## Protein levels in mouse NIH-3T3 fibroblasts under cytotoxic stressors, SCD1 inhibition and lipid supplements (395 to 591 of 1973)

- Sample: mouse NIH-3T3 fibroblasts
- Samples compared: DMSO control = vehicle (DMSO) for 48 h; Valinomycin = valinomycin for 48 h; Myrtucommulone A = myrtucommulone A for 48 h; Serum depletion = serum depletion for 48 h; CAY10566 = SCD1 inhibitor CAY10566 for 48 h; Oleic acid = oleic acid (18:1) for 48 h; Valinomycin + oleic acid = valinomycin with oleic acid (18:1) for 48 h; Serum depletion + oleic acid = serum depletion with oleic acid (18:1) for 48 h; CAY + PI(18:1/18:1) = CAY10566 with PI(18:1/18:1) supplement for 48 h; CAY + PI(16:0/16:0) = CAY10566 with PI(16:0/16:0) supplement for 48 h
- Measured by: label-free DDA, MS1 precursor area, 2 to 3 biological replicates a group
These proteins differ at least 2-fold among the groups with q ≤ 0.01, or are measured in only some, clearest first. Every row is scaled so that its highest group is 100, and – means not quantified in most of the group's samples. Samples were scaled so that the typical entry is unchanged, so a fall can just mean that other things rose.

| symbol | accession | description | DMSO control | Valinomycin | Myrtucommulone A | Serum depletion | CAY10566 | Oleic acid | Valinomycin + oleic acid | Serum depletion + oleic acid | CAY + PI(18:1/18:1) | CAY + PI(16:0/16:0) |
| --- | --- | --- | --- | --- | --- | --- | --- | --- | --- | --- | --- | --- |
| Elob | P62869 | Elongin-B | 74 | 100 | 15 | 68 | 20 | 72 | 20 | 29 | 96 | 46 |
| Slc3a2 | P10852 | Amino acid transporter heavy chain SLC3A2 | 27 | 56 | 99 | 20 | 79 | 21 | 48 | 25 | 76 | 100 |
| Itsn1 | Q9Z0R4 | Intersectin-1 | – | 48 | 100 | 6 | 37 | 39 | – | 29 | – | – |
| Bod1l | E9Q6J5 | Biorientation of chromosomes in cell division protein 1-like 1 | 67 | 18 | 14 | 100 | – | 27 | 24 | 8 | – | 67 |
| Sipa1l3 | G3X9J0 | Signal-induced proliferation-associated 1-like protein 3 | 22 | 13 | – | 100 | 53 | 28 | – | 71 | 73 | 40 |
| Eif2b2 | Q99LD9 | Translation initiation factor eIF2B subunit beta | 27 | 100 | 28 | 41 | 27 | 17 | 13 | 70 | 55 | 22 |
| Stk24 | Q99KH8 | Serine/threonine-protein kinase 24 | 100 | 16 | 73 | 51 | 23 | 81 | – | 76 | 53 | 64 |
| Cnn3 | Q9DAW9 | Calponin-3 | 89 | 77 | 22 | 76 | 64 | 100 | 88 | 75 | 57 | 67 |
| Scrib | Q80U72 | Protein scribble homolog | 49 | 15 | – | 15 | 30 | 25 | – | 100 | 11 | – |
| Clpp | O88696 | ATP-dependent Clp protease proteolytic subunit, mitochondrial | 78 | 49 | 22 | 72 | – | 63 | 31 | 97 | 100 | 80 |
| Tax1bp1 | Q3UKC1 | Tax1-binding protein 1 homolog | – | – | 100 | – | 8 | – | – | – | – | – |
| Alad | P10518 | Delta-aminolevulinic acid dehydratase | 66 | 62 | 53 | 97 | 84 | 76 | 10 | 65 | 100 | 73 |
| Man2b2 | O54782 | Epididymis-specific alpha-mannosidase | 34 | 12 | 42 | 100 | 14 | 27 | – | 63 | 13 | 12 |
| Sh3kbp1 | Q8R550 | SH3 domain-containing kinase-binding protein 1 | 41 | 100 | 57 | 64 | 53 | 19 | 92 | 58 | 49 | 55 |
| Eps8 | Q08509 | Epidermal growth factor receptor kinase substrate 8 | 61 | 45 | 22 | 50 | 92 | 60 | 39 | 61 | 91 | 100 |
| Impact | O55091 | Protein IMPACT | 20 | 52 | 53 | 43 | 17 | 25 | 100 | 32 | 19 | 12 |
| Anxa6 | P14824 | Annexin A6 | 98 | 44 | 79 | 91 | 52 | 72 | 26 | 100 | 73 | 69 |
| Hspa5 | P20029 | Endoplasmic reticulum chaperone BiP | 22 | 50 | 100 | 24 | 59 | 27 | 65 | 26 | 36 | 50 |
| Rbbp7 | Q60973 | Histone-binding protein RBBP7 | 100 | 42 | 30 | 81 | 45 | 87 | 23 | 63 | 50 | 36 |
| Erh | P84089 | Enhancer of rudimentary homolog | 57 | 100 | – | 60 | 13 | – | 12 | 91 | 63 | 57 |
| Actb | P60710 | Actin, cytoplasmic 1 | 100 | 100 | 78 | 79 | 7 | 10 | 84 | 83 | 74 | 96 |
| Pym1 | Q8CHP5 | Partner of Y14 and mago | 47 | 45 | – | 77 | 54 | 100 | 39 | 14 | 37 | 33 |
| Ppme1 | Q8BVQ5 | Protein phosphatase methylesterase 1 | 56 | 23 | 95 | 66 | 39 | 38 | 19 | 47 | 100 | 32 |
| Ppa2 | Q91VM9 | Inorganic pyrophosphatase 2, mitochondrial | 54 | – | 19 | 100 | 51 | 65 | 5 | 77 | 36 | 60 |
| Lonp1 | Q8CGK3 | Lon protease homolog, mitochondrial | 39 | 21 | 23 | 58 | 50 | 14 | 14 | 61 | 71 | 100 |
| H1-2 | P15864 | Histone H1.2 | 100 | 61 | 82 | 72 | 25 | 46 | 79 | 34 | 34 | 84 |
| Pnkp | Q9JLV6 | Bifunctional polynucleotide phosphatase/kinase | 59 | 15 | 54 | 56 | 23 | 21 | 20 | 16 | 85 | 100 |
| Nle1 | Q8VEJ4 | Notchless protein homolog 1 | 34 | – | – | 22 | 14 | – | – | 70 | 46 | 100 |
| Ncapd2 | Q8K2Z4 | Condensin complex subunit 1 | 39 | 60 | 100 | 17 | 31 | – | – | 11 | 14 | 46 |
| Rfc2 | Q9WUK4 | Replication factor C subunit 2 | 93 | 52 | 17 | 56 | 17 | 100 | 39 | 62 | 27 | 72 |
| Rpl19 | P84099 | Large ribosomal subunit protein eL19 | 83 | 41 | 22 | 69 | 70 | 100 | 70 | 73 | 90 | 75 |
| Cda | P56389 | Cytidine deaminase | 68 | 32 | 32 | 50 | 33 | 100 | 38 | 66 | 46 | 14 |
| Cox6c | Q9CPQ1 | Cytochrome c oxidase subunit 6C | 69 | 29 | 33 | 100 | 51 | 81 | 19 | 91 | 52 | 27 |
| Otud6b | Q8K2H2 | Deubiquitinase OTUD6B | 54 | 100 | – | 42 | 44 | 71 | 77 | 87 | 64 | 11 |
| Nup214 | Q80U93 | Nuclear pore complex protein Nup214 | 61 | 45 | 100 | 49 | 52 | 41 | 19 | 23 | 46 | 44 |
| Rbm15 | Q0VBL3 | RNA-binding protein 15 | 100 | – | – | 99 | – | 14 | 44 | 13 | – | 10 |
| Idh3a | Q9D6R2 | Isocitrate dehydrogenase [NAD] subunit alpha, mitochondrial | 80 | 87 | 85 | 100 | 92 | 78 | 85 | 17 | 56 | 91 |
| Ddx19a | Q61655 | ATP-dependent RNA helicase DDX19A | 56 | 44 | 26 | 78 | 24 | 32 | 30 | 78 | 100 | 57 |
| Msh6 | P54276 | DNA mismatch repair protein Msh6 | 79 | 8 | – | 68 | 15 | 51 | 13 | 26 | 32 | 100 |
| Nceh1 | Q8BLF1 | Neutral cholesterol ester hydrolase 1 | 17 | 48 | 100 | 32 | – | – | 14 | 93 | – | 21 |
| P4ha2 | Q60716 | Prolyl 4-hydroxylase subunit alpha-2 | 46 | 21 | 100 | 52 | 82 | 73 | 46 | 77 | 72 | 62 |
| Slc25a5 | P51881 | ADP/ATP translocase 2 | 78 | 42 | 64 | 100 | 73 | 17 | 38 | 79 | 86 | 66 |
| Suclg2 | Q9Z2I8 | Succinate--CoA ligase [GDP-forming] subunit beta, mitochondrial | 78 | 22 | 33 | 100 | 51 | 80 | 23 | 95 | 85 | 57 |
| Fkbp3 | Q62446 | Peptidyl-prolyl cis-trans isomerase FKBP3 | 55 | 50 | 15 | 55 | 29 | 100 | 35 | 50 | 76 | 29 |
| Kpna4 | O35343 | Importin subunit alpha-3 | 48 | 88 | 38 | 35 | 4 | 4 | – | 71 | 54 | 100 |
| Nnt | Q61941 | NAD(P) transhydrogenase, mitochondrial | 75 | 22 | 18 | 100 | 19 | 60 | – | 70 | 48 | 34 |
| M6pr | P24668 | Cation-dependent mannose-6-phosphate receptor | 78 | 17 | – | 69 | – | – | 100 | 75 | 64 | 68 |
| Adh7 | Q64437 | All-trans-retinol dehydrogenase [NAD(+)] ADH7 | 47 | – | 100 | 44 | 35 | 19 | 27 | 46 | 64 | 66 |
| Colgalt1 | Q8K297 | Procollagen galactosyltransferase 1 | 88 | 27 | 63 | 91 | 64 | 78 | 31 | 83 | 100 | 51 |
| Stoml2 | Q99JB2 | Stomatin-like protein 2, mitochondrial | 100 | 7 | 23 | 84 | 27 | 53 | 43 | 83 | 45 | – |
| Ctsz | Q9WUU7 | Cathepsin Z | 83 | 38 | 17 | 82 | 48 | 100 | 47 | 52 | 72 | 61 |
| Dnpep | Q9Z2W0 | Aspartyl aminopeptidase | 81 | 51 | 63 | 75 | 84 | 50 | 22 | 100 | 78 | 94 |
| Cfap36 | Q8C6E0 | Cilia- and flagella-associated protein 36 | 43 | 100 | 46 | 17 | 20 | 29 | 85 | 17 | 46 | 18 |
| Hmgb3 | O54879 | High mobility group protein B3 | 45 | 21 | 28 | 48 | 57 | 10 | 28 | 100 | 42 | 49 |
| Scamp3 | O35609 | Secretory carrier-associated membrane protein 3 | 21 | 22 | 100 | – | – | 95 | 16 | 39 | 21 | 33 |
| Ccdc86 | Q9JJ89 | Coiled-coil domain-containing protein 86 | 20 | 95 | 98 | 25 | 30 | 25 | 100 | 29 | 52 | 83 |
| Dctn1 | O08788 | Dynactin subunit 1 | 57 | 43 | 62 | 49 | 55 | 100 | 22 | 87 | 52 | 50 |
| Ube2l3 | P68037 | Ubiquitin-conjugating enzyme E2 L3 | 21 | 78 | 72 | 55 | 42 | 31 | 68 | 100 | 10 | 20 |
| Abcf2 | Q99LE6 | ATP-binding cassette sub-family F member 2 | 66 | 89 | 64 | 34 | 78 | 41 | 100 | 29 | 73 | 100 |
| Tecr | Q9CY27 | Very-long-chain enoyl-CoA reductase | – | 14 | 100 | 68 | 19 | – | – | – | 24 | – |
| Pin4 | Q9CWW6 | Peptidyl-prolyl cis-trans isomerase NIMA-interacting 4 | 35 | 97 | – | 15 | 18 | 13 | 100 | 21 | 64 | – |
| Chlsn | Q9CXL3 | Cholesin | 15 | 100 | – | 40 | 67 | 34 | 69 | 15 | – | 99 |
| Prim2 | P33610 | DNA primase large subunit | 88 | 14 | 12 | 17 | – | 100 | 18 | 17 | 41 | 64 |
| Atp5po | Q9DB20 | ATP synthase peripheral stalk subunit OSCP, mitochondrial | 74 | 26 | 27 | 57 | 65 | 100 | 31 | 85 | 81 | 61 |
| Plxnb2 | B2RXS4 | Plexin-B2 | 19 | 56 | 100 | 46 | – | 43 | 44 | 31 | 18 | 13 |
| Tollip | Q9QZ06 | Toll-interacting protein | 40 | 61 | 100 | 18 | 18 | – | – | 64 | 37 | 35 |
| Hectd1 | Q69ZR2 | E3 ubiquitin-protein ligase HECTD1 | 69 | – | 19 | 20 | 15 | – | 26 | 100 | 81 | 39 |
| Pmpcb | Q9CXT8 | Mitochondrial-processing peptidase subunit beta | 57 | – | 13 | 70 | 38 | 44 | – | 100 | 86 | 63 |
| Slc12a2 | P55012 | Solute carrier family 12 member 2 | – | 63 | – | – | 54 | – | 100 | 10 | 47 | 64 |
| Scpep1 | Q920A5 | Retinoid-inducible serine carboxypeptidase | 93 | 56 | 15 | 91 | 100 | 93 | 15 | 63 | 78 | 84 |
| Hmgcs1 | Q8JZK9 | Hydroxymethylglutaryl-CoA synthase, cytoplasmic | 79 | 14 | 58 | 100 | 32 | 75 | – | 60 | 81 | 59 |
| Sod2 | P09671 | Superoxide dismutase [Mn], mitochondrial | 83 | – | 44 | 100 | 48 | 20 | 15 | 69 | 81 | 58 |
| Raly | Q64012 | RNA-binding protein Raly | 100 | 64 | 22 | 89 | 67 | 56 | – | 69 | 76 | 62 |
| Urb1 | Q571H0 | Nucleolar pre-ribosomal-associated protein 1 | 39 | 47 | 100 | 5 | – | – | 13 | 7 | – | – |
| Ptgfrn | Q9WV91 | Prostaglandin F2 receptor negative regulator | 36 | – | – | 31 | – | 44 | 8 | 100 | – | – |
| Actr1a | P61164 | Alpha-centractin | 50 | 68 | 31 | 73 | 42 | 17 | 16 | 100 | 82 | 56 |
| Cdc5l | Q6A068 | Cell division cycle 5-like protein | 77 | 47 | 24 | 53 | 71 | 59 | 39 | 48 | 78 | 100 |
| Mat2a | Q3THS6 | S-adenosylmethionine synthase isoform type-2 | 72 | 37 | 52 | 46 | 100 | 52 | 20 | 46 | 82 | 79 |
| Poldip3 | Q8BG81 | Polymerase delta-interacting protein 3 | 44 | 29 | 53 | 76 | 100 | 85 | 19 | 38 | 91 | 84 |
| Adat2 | Q6P6J0 | tRNA-specific adenosine deaminase 2 | 74 | 86 | 57 | 54 | 100 | 15 | 60 | 65 | 74 | 76 |
| Cdkn2c | Q60772 | Cyclin-dependent kinase 4 inhibitor C | 43 | 46 | 18 | 76 | 13 | 100 | 70 | 86 | 35 | 14 |
| Thbd | P15306 | Thrombomodulin | 36 | 38 | 48 | 17 | 27 | – | 49 | 12 | 78 | 100 |
| Hdgfl2 | Q3UMU9 | Hepatoma-derived growth factor-related protein 2 | 88 | 26 | 75 | 89 | 61 | 99 | 65 | 78 | 94 | 100 |
| Actn3 | O88990 | Alpha-actinin-3 | 54 | 20 | 39 | 20 | 25 | 32 | – | 84 | 100 | 84 |
| Tomm34 | Q9CYG7 | Mitochondrial import receptor subunit TOM34 | 12 | 14 | – | 81 | 50 | 26 | 100 | 98 | 40 | 36 |
| Sf3a2 | Q62203 | Splicing factor 3A subunit 2 | 33 | 21 | 97 | 63 | 76 | 44 | 42 | 19 | 100 | 28 |
| Pakap | O54931 | PALM2-AKAP2 fusion protein | 30 | 79 | 100 | 31 | 24 | 47 | 60 | 25 | 21 | 37 |
| Rpl35a | O55142 | Large ribosomal subunit protein eL33 | 74 | 37 | 94 | 100 | 98 | 21 | 16 | 54 | 73 | 40 |
| Smarce1 | O54941 | SWI/SNF-related matrix-associated actin-dependent regulator of chromatin subfamily E member 1 | 55 | 42 | 9 | 100 | 50 | 9 | – | 72 | – | – |
| Ctnnd1 | P30999 | Catenin delta-1 | 100 | 42 | 30 | 68 | 66 | 74 | 28 | 66 | 61 | 59 |
| Idh3g | P70404 | Isocitrate dehydrogenase [NAD] subunit gamma 1, mitochondrial | 75 | 19 | 23 | 100 | 56 | 51 | 11 | 45 | 50 | 47 |
| Zc3hc1 | Q80YV2 | Zinc finger C3HC-type protein 1 | – | – | – | 4 | 7 | 100 | – | – | – | – |
| Ttc4 | Q8R3H9 | Tetratricopeptide repeat protein 4 | 13 | 100 | – | 21 | 43 | 47 | – | 29 | – | 30 |
| Ermp1 | Q3UVK0 | Endoplasmic reticulum metallopeptidase 1 | 98 | 17 | 22 | 51 | 50 | 39 | 31 | 100 | 64 | 57 |
| Ppm1a | P49443 | Protein phosphatase 1A | 44 | 20 | – | 43 | 33 | 41 | – | 100 | 18 | 14 |
| Gtf2f2 | Q8R0A0 | General transcription factor IIF subunit 2 | 14 | 48 | 100 | 10 | 59 | 31 | 81 | 16 | 32 | 51 |
| Ak1 | Q9R0Y5 | Adenylate kinase isoenzyme 1 | 58 | 52 | 45 | 100 | 16 | 78 | 51 | 80 | 39 | 40 |
| Abce1 | P61222 | ATP-binding cassette sub-family E member 1 | 68 | 42 | 43 | 44 | 68 | 55 | 27 | 69 | 100 | 87 |
| Plod3 | Q9R0E1 | Multifunctional procollagen lysine hydroxylase and glycosyltransferase LH3 | 82 | 25 | 74 | 70 | 100 | 78 | 53 | 87 | 82 | 81 |
| Ilf3 | Q9Z1X4 | Interleukin enhancer-binding factor 3 | 74 | 27 | 51 | 98 | 99 | 70 | 41 | 100 | 67 | 93 |
| Pdxdc1 | Q99K01 | Pyridoxal-dependent decarboxylase domain-containing protein 1 | 34 | 17 | 50 | 55 | – | 22 | – | 100 | 26 | 28 |
| Vasp | P70460 | Vasodilator-stimulated phosphoprotein | 57 | 75 | 67 | 69 | 15 | 75 | 100 | 69 | 23 | 71 |
| Pdhb | Q9D051 | Pyruvate dehydrogenase E1 component subunit beta, mitochondrial | 76 | 31 | 39 | 100 | 76 | 62 | 33 | 87 | 84 | 76 |
| Sun1 | Q9D666 | SUN domain-containing protein 1 | 40 | 92 | – | 37 | 51 | – | 100 | 46 | 8 | – |
| Aars1 | Q8BGQ7 | Alanine--tRNA ligase, cytoplasmic | 63 | 100 | 97 | 58 | 68 | 30 | 78 | 59 | 88 | 81 |
| Hp1bp3 | Q3TEA8 | Heterochromatin protein 1-binding protein 3 | 44 | 28 | 51 | 70 | 48 | 61 | 33 | 100 | 58 | 36 |
| Atp5mg | Q9CPQ8 | ATP synthase F(0) complex subunit g, mitochondrial | 73 | 25 | 100 | 78 | 47 | 55 | 15 | 73 | 58 | 49 |
| Itga5 | P11688 | Integrin alpha-5 | 66 | 25 | 100 | 86 | 45 | 40 | 28 | 80 | 60 | 58 |
| Srpra | Q9DBG7 | Signal recognition particle receptor subunit alpha | 18 | 36 | 71 | 77 | 38 | 33 | – | 100 | 73 | 32 |
| Ppp1r2 | Q9DCL8 | Protein phosphatase inhibitor 2 | 13 | 49 | 97 | 7 | 40 | 27 | 100 | 8 | 23 | 30 |
| Alcam | Q61490 | CD166 antigen | – | – | 100 | 13 | 26 | – | – | 80 | 40 | – |
| Vamp8 | O70404 | Vesicle-associated membrane protein 8 | 21 | 70 | 77 | 66 | – | 47 | 100 | 30 | 27 | 16 |
| Umps | P13439 | Uridine 5'-monophosphate synthase | 64 | 64 | 45 | 59 | 22 | 54 | 100 | 20 | 21 | 46 |
| Dpp3 | Q99KK7 | Dipeptidyl peptidase 3 | 52 | 25 | 56 | 100 | 20 | 30 | – | 92 | 44 | 53 |
| Ssr4 | Q62186 | Translocon-associated protein subunit delta | 27 | 76 | 69 | 56 | 30 | 31 | 100 | 29 | 32 | 26 |
| Atxn10 | P28658 | Ataxin-10 | 90 | 46 | 38 | 26 | 77 | 100 | 18 | 50 | 100 | 40 |
| Gnas | P63094 | Guanine nucleotide-binding protein G(s) subunit alpha isoforms short | 100 | 52 | – | 62 | 50 | 32 | 21 | 47 | 48 | 26 |
| Tgfb1i1 | Q62219 | Transforming growth factor beta-1-induced transcript 1 protein | 30 | 100 | – | 59 | 50 | 84 | 100 | 25 | 19 | 63 |
| Acad9 | Q8JZN5 | Complex I assembly factor ACAD9, mitochondrial | 64 | 57 | 22 | 59 | 36 | – | 60 | 31 | 100 | 38 |
| Ltv1 | Q6NSQ7 | Protein LTV1 homolog | 18 | 77 | 100 | 35 | 60 | 35 | 36 | – | 47 | 57 |
| Glb1 | P23780 | Beta-galactosidase | 62 | 47 | – | 96 | 38 | 97 | – | 100 | 41 | 16 |
| Gys1 | Q9Z1E4 | Glycogen [starch] synthase, muscle | 39 | 36 | 77 | 24 | 47 | 19 | 24 | 11 | 64 | 100 |
| Ccdc6 | D3YZP9 | Coiled-coil domain-containing protein 6 | 12 | – | 19 | 55 | 22 | 26 | 100 | 19 | 39 | – |
| Mapre2 | Q8R001 | Microtubule-associated protein RP/EB family member 2 | 78 | – | – | 86 | – | – | – | 100 | 11 | – |
| Mcm6 | P97311 | DNA replication licensing factor MCM6 | 100 | 35 | 35 | 63 | 74 | 74 | 30 | 39 | 85 | 87 |
| Mycbp | Q9EQS3 | c-Myc-binding protein | 84 | – | – | 47 | 65 | 24 | – | 100 | 37 | 16 |
| Flot1 | O08917 | Flotillin-1 | 91 | 11 | – | 100 | – | 60 | – | 85 | – | 26 |
| Drg2 | Q9QXB9 | Developmentally-regulated GTP-binding protein 2 | 36 | 74 | 86 | 29 | 55 | 46 | 100 | 22 | 40 | 75 |
| Larp4 | Q8BWW4 | La-related protein 4 | 45 | 82 | 83 | 46 | 100 | 25 | 89 | 40 | 66 | 71 |
| Mrps26 | Q80ZS3 | Small ribosomal subunit protein mS26 | – | 31 | – | 14 | – | 100 | – | 86 | 94 | 87 |
| Crk | Q64010 | Adapter molecule crk | 45 | 71 | 87 | 68 | 32 | 37 | 100 | 50 | 43 | 22 |
| Tubb3 | Q9ERD7 | Tubulin beta-3 chain | 35 | 19 | – | 10 | – | – | 100 | – | 22 | 15 |
| Psmg1 | Q9JK23 | Proteasome assembly chaperone 1 | 83 | 100 | 76 | 37 | 90 | – | 22 | 48 | 93 | 54 |
| Asap1 | Q9QWY8 | Arf-GAP with SH3 domain, ANK repeat and PH domain-containing protein 1 | 28 | 21 | – | 81 | 30 | 44 | – | 100 | 53 | 44 |
| Rfc5 | Q9D0F6 | Replication factor C subunit 5 | 100 | – | – | 26 | 68 | 80 | 43 | 19 | 95 | 39 |
| Ubqln2 | Q9QZM0 | Ubiquilin-2 | 28 | 98 | 29 | 22 | 100 | 91 | 32 | 70 | 36 | 33 |
| Srprb | P47758 | Signal recognition particle receptor subunit beta | 43 | 100 | 55 | 32 | 43 | 66 | 17 | 41 | 98 | 76 |
| Rras2 | P62071 | Ras-related protein R-Ras2 | 88 | 38 | – | 100 | – | – | 67 | 84 | 21 | 18 |
| Ak2 | Q9WTP6 | Adenylate kinase 2, mitochondrial | 75 | 71 | 22 | 61 | 55 | 68 | 100 | 70 | 56 | 68 |
| Uchl5 | Q9WUP7 | Ubiquitin carboxyl-terminal hydrolase isozyme L5 | 17 | 58 | 24 | 92 | 51 | – | 95 | 38 | 89 | 100 |
| Sntb2 | Q61235 | Beta-2-syntrophin | 69 | 14 | 35 | 79 | 22 | 88 | 18 | 100 | 84 | 77 |
| Eif6 | O55135 | Eukaryotic translation initiation factor 6 | 35 | 62 | 63 | 42 | 75 | 39 | 100 | 29 | 52 | 61 |
| Smu1 | Q3UKJ7 | WD40 repeat-containing protein SMU1 | 90 | 92 | 100 | 46 | 44 | – | – | 56 | 95 | 18 |
| Supt16h | Q920B9 | FACT complex subunit SPT16 | 86 | 100 | 30 | 55 | 61 | 26 | 47 | 38 | 64 | 93 |
| Emilin2 | Q8K482 | EMILIN-2 | 13 | 40 | 100 | 11 | 34 | 19 | 64 | 10 | 21 | 31 |
| Acly | Q91V92 | ATP-citrate synthase | 61 | 37 | 100 | 93 | 68 | 42 | 33 | 53 | 84 | 70 |
| Fth1 | P09528 | Ferritin heavy chain | 46 | 40 | 100 | 54 | 43 | 24 | 15 | 63 | 51 | 56 |
| Gcat | O88986 | 2-amino-3-ketobutyrate coenzyme A ligase, mitochondrial | 43 | 8 | – | 100 | 21 | – | – | 15 | 65 | 45 |
| Cebpz | P53569 | CCAAT/enhancer-binding protein zeta | 88 | 13 | 12 | 36 | 2 | – | 100 | 38 | 8 | 17 |
| Ap1g1 | P22892 | AP-1 complex subunit gamma-1 | 86 | 94 | – | 86 | 17 | – | 100 | – | 78 | 73 |
| Tomm70 | Q9CZW5 | Mitochondrial import receptor subunit TOM70 | 75 | 91 | 98 | 79 | 17 | 61 | 80 | 100 | 75 | 38 |
| Srrm1 | Q52KI8 | Serine/arginine repetitive matrix protein 1 | 79 | 70 | – | 64 | – | – | 100 | 24 | 19 | 15 |
| Rpe | Q8VEE0 | Ribulose-phosphate 3-epimerase | 55 | – | 23 | 71 | 32 | 28 | – | 88 | 100 | 81 |
| Gapvd1 | Q6PAR5 | GTPase-activating protein and VPS9 domain-containing protein 1 | 54 | 57 | 61 | 40 | 31 | 52 | 16 | 68 | 100 | 68 |
| Manf | Q9CXI5 | Mesencephalic astrocyte-derived neurotrophic factor | 37 | 64 | 100 | 43 | 24 | 57 | 95 | 42 | 29 | 28 |
| Napg | Q9CWZ7 | Gamma-soluble NSF attachment protein | 18 | 67 | – | – | – | 33 | 100 | 98 | 29 | 35 |
| Ep300 | B2RWS6 | Histone acetyltransferase p300 | – | 100 | – | 5 | – | – | – | – | – | – |
| Rabep2 | Q91WG2 | Rab GTPase-binding effector protein 2 | 40 | 94 | 100 | 87 | 37 | 27 | 23 | 21 | 30 | 30 |
| Tln2 | Q71LX4 | Talin-2 | 18 | – | – | 55 | – | 47 | – | 100 | 27 | 13 |
| Sptbn1 | Q62261 | Spectrin beta chain, non-erythrocytic 1 | 94 | 35 | 33 | 77 | 59 | 88 | 38 | 100 | 68 | 56 |
| Lin54 | Q571G4 | Protein lin-54 homolog | 30 | 84 | 55 | – | 74 | 39 | 100 | 12 | 62 | 71 |
| C4b | P01029 | Complement C4-B | – | 100 | 50 | 13 | 97 | 14 | 70 | – | 78 | 39 |
| Wdr83os | Q6ZWX0 | PAT complex subunit Asterix | 12 | 24 | – | 69 | – | 90 | 100 | 9 | 5 | 51 |
| Brd4 | Q9ESU6 | Bromodomain-containing protein 4 | 49 | 20 | 24 | 29 | 100 | 80 | 22 | 45 | 27 | 34 |
| Rab11b | P46638 | Ras-related protein Rab-11B | 63 | 68 | 100 | 63 | 70 | 96 | 26 | 80 | 63 | 66 |
| Aldh1l2 | Q8K009 | Mitochondrial 10-formyltetrahydrofolate dehydrogenase | 47 | 28 | 41 | 91 | 78 | 31 | 47 | 100 | 79 | 78 |
| Cndp2 | Q9D1A2 | Cytosolic non-specific dipeptidase | 36 | 50 | 44 | 17 | 50 | 13 | 14 | 100 | 35 | 44 |
| Ppp4r1 | Q8K2V1 | Serine/threonine-protein phosphatase 4 regulatory subunit 1 | 55 | 52 | 16 | 47 | 44 | 41 | 67 | 54 | 100 | 56 |
| Dpf2 | Q61103 | Zinc finger protein ubi-d4 | 92 | 18 | – | 73 | 79 | 87 | – | 90 | 87 | 100 |
| Gtpbp4 | Q99ME9 | GTP-binding protein 4 | 48 | 49 | 28 | 42 | 62 | 21 | 34 | 19 | 65 | 100 |
| Celf2 | Q9Z0H4 | CUGBP Elav-like family member 2 | 60 | 43 | 11 | 68 | 83 | 100 | 33 | 40 | 62 | 39 |
| Aifm1 | Q9Z0X1 | Apoptosis-inducing factor 1, mitochondrial | 44 | 29 | 22 | 78 | 39 | 36 | 17 | 67 | 90 | 100 |
| Nup50 | Q9JIH2 | Nuclear pore complex protein Nup50 | 51 | 100 | 29 | 73 | 46 | 17 | 86 | 48 | 48 | 88 |
| Cnpy3 | Q9DAU1 | Protein canopy homolog 3 | 26 | 100 | 30 | 50 | 26 | 40 | 42 | 63 | 44 | 22 |
| Ociad1 | Q9CRD0 | OCIA domain-containing protein 1 | 76 | 67 | 63 | 100 | 27 | 100 | 96 | 84 | 31 | – |
| Puf60 | Q3UEB3 | Poly(U)-binding-splicing factor PUF60 | 88 | 41 | 57 | 74 | 84 | 100 | 28 | 68 | 93 | 80 |
| Eif1ad | Q3THJ3 | Probable RNA-binding protein EIF1AD | – | 84 | 66 | 21 | 100 | 38 | 71 | 16 | 66 | 90 |
| Ppp5c | Q60676 | Serine/threonine-protein phosphatase 5 | 40 | 31 | 11 | 54 | 38 | 49 | 41 | 100 | 41 | 19 |
| Bcat1 | P24288 | Branched-chain-amino-acid aminotransferase, cytosolic | 46 | 100 | 50 | 29 | 57 | 39 | 85 | 29 | 79 | 67 |
| U2surp | Q6NV83 | U2 snRNP-associated SURP motif-containing protein | 76 | 100 | 10 | 65 | 83 | 75 | 98 | 76 | 91 | 98 |
| Ppm1f | Q8CGA0 | Protein phosphatase 1F | – | 14 | 100 | 29 | – | – | 57 | 24 | 10 | 37 |
| Rab14 | Q91V41 | Ras-related protein Rab-14 | 64 | 66 | 37 | 71 | 28 | 81 | 100 | 38 | 32 | 57 |
| Rpa3 | Q9CQ71 | Replication protein A 14 kDa subunit | 74 | 61 | 19 | 70 | 76 | 56 | 65 | 56 | 84 | 100 |
| Glyr1 | Q922P9 | Cytokine-like nuclear factor N-PAC | 82 | 36 | 100 | 95 | 41 | 68 | 23 | 72 | 91 | 66 |
| Ssbp1 | Q9CYR0 | Single-stranded DNA-binding protein, mitochondrial | 72 | 14 | – | 15 | – | 46 | – | – | 100 | 24 |
| Wnk1 | P83741 | Serine/threonine-protein kinase WNK1 | 83 | 55 | 45 | 77 | 18 | 100 | 61 | 79 | 47 | 68 |
| Agfg1 | Q8K2K6 | Arf-GAP domain and FG repeat-containing protein 1 | 86 | 14 | 25 | 38 | 36 | 72 | 57 | 45 | 44 | 100 |
| Ddb1 | Q3U1J4 | DNA damage-binding protein 1 | 100 | 34 | 44 | 91 | 71 | 86 | 25 | 75 | 47 | 47 |
| Nans | Q99J77 | N-acetylneuraminate-9-phosphate synthase | 64 | 67 | 100 | 43 | 65 | 61 | 21 | 67 | 83 | 68 |
| Kif5b | Q61768 | Kinesin-1 heavy chain | 62 | 91 | 40 | 64 | 16 | 100 | 90 | 85 | 53 | 48 |
| Gstm2 | P15626 | Glutathione S-transferase Mu 2 | 74 | 20 | 49 | 81 | 35 | 73 | 23 | 100 | 42 | 33 |
| Prpsap2 | Q8R574 | Phosphoribosyl pyrophosphate synthase-associated protein 2 | 57 | 83 | 43 | 71 | – | 15 | 100 | 38 | 15 | 66 |
| Chmp3 | Q9CQ10 | Charged multivesicular body protein 3 | 47 | 100 | 35 | 87 | 21 | – | 88 | 27 | 22 | 43 |
| Plpp3 | Q99JY8 | Phospholipid phosphatase 3 | 77 | 18 | – | 48 | 65 | 100 | 21 | 59 | 32 | 20 |
| Ccdc47 | Q9D024 | PAT complex subunit CCDC47 | 60 | 60 | 21 | 40 | – | 69 | 100 | 41 | 47 | 42 |
| App | P12023 | Amyloid-beta precursor protein | – | – | 100 | 10 | – | – | – | 9 | 19 | – |
| Blmh | Q8R016 | Bleomycin hydrolase | 54 | 41 | 55 | 76 | 44 | 47 | 16 | 39 | 100 | 52 |